Title: Vastus lateralis muscle proteome of endurance-trained, strength-trained and untrained men and women

Resting needle biopsies were taken from the vastus lateralis thigh muscle of healthy adults grouped by long-term exercise history. The groups were men and women with at least 15 years of regular endurance training, men with at least 15 years of strength training, and untrained men and women of similar age. Participants avoided exercise for 72 hours before sampling, so the profile reflects the baseline, resting state of the muscle rather than an acute response to a workout.

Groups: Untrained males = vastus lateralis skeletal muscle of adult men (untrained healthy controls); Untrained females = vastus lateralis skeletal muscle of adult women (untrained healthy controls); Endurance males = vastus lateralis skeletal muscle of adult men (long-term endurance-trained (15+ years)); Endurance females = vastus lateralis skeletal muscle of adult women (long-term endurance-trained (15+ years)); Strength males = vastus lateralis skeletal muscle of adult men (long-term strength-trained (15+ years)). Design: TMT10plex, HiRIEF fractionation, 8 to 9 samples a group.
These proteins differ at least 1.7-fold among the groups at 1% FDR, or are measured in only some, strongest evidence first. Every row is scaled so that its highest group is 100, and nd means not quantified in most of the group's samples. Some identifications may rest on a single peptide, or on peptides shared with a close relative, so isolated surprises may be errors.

gene,protein_name,Untrained males,Untrained females,Endurance males,Endurance females,Strength males
MYBPH,Myosin-binding protein H,28,22,62,43,100
LDHB,L-lactate dehydrogenase B chain,45,66,94,100,58
CKB,Creatine kinase B-type,49,53,89,100,58
TNNT3,"troponin T3, fast skeletal type",74,100,37,48,44
GSTK1,Glutathione S-transferase kappa 1,64,56,100,88,86
TMEM126A,Transmembrane protein 126A,57,58,100,86,69
SUCLG2,"Succinate--CoA ligase [GDP-forming] subunit beta, mitochondrial",51,61,100,94,65
SMTNL2,Smoothelin-like protein 2,84,65,60,56,100
NUDT6,Nucleoside diphosphate-linked moiety X motif 6,68,54,100,100,78
MYH1,Myosin-1,100,53,31,32,53
COX7B,cytochrome c oxidase subunit 7B,59,57,100,83,70
FTL,Ferritin light chain,92,53,67,46,100
NNT,"NAD(P) transhydrogenase, mitochondrial",61,58,91,100,71
ATP5MJ,"ATP synthase F(0) complex subunit j, mitochondrial",56,56,100,84,54
PVALB,Parvalbumin alpha,100,46,42,36,67
TMEM120A,transmembrane protein 120A,57,65,95,100,60
MYBPC2,"Myosin-binding protein C, fast-type",100,71,60,53,96
TMEM65,Transmembrane protein 65,55,58,100,82,62
COMTD1,catechol-O-methyltransferase domain containing 1,58,68,100,95,74
TMEM70,"Transmembrane protein 70, mitochondrial",58,57,100,80,75
ADHFE1,"Hydroxyacid-oxoacid transhydrogenase, mitochondrial",51,66,88,100,57
S100A13,Protein S100-A13,71,54,61,56,100
LDHA,L-lactate dehydrogenase A chain,100,63,70,56,87
DDAH1,"N(G),N(G)-dimethylarginine dimethylaminohydrolase 1",100,85,52,60,86
MYH2,Myosin-2,81,76,66,54,100
SLC25A5,ADP/ATP translocase 2,61,53,100,79,72
MMAB,Corrinoid adenosyltransferase MMAB,53,66,100,87,76
GK,Glycerol kinase,58,60,100,77,78

Mitochondrial proteins such as SUCLG2, COX7B, ATP5MJ, NNT and TMEM70, together with the heart-type lactate dehydrogenase LDHB, are highest in the endurance-trained men and women. Fast-twitch fibre proteins such as MYH1, PVALB and TNNT3 are lower in those groups, which fits a more oxidative, slow-fibre muscle. The groups were compared cross-sectionally, so differences may partly reflect who takes up each sport and not only the training itself.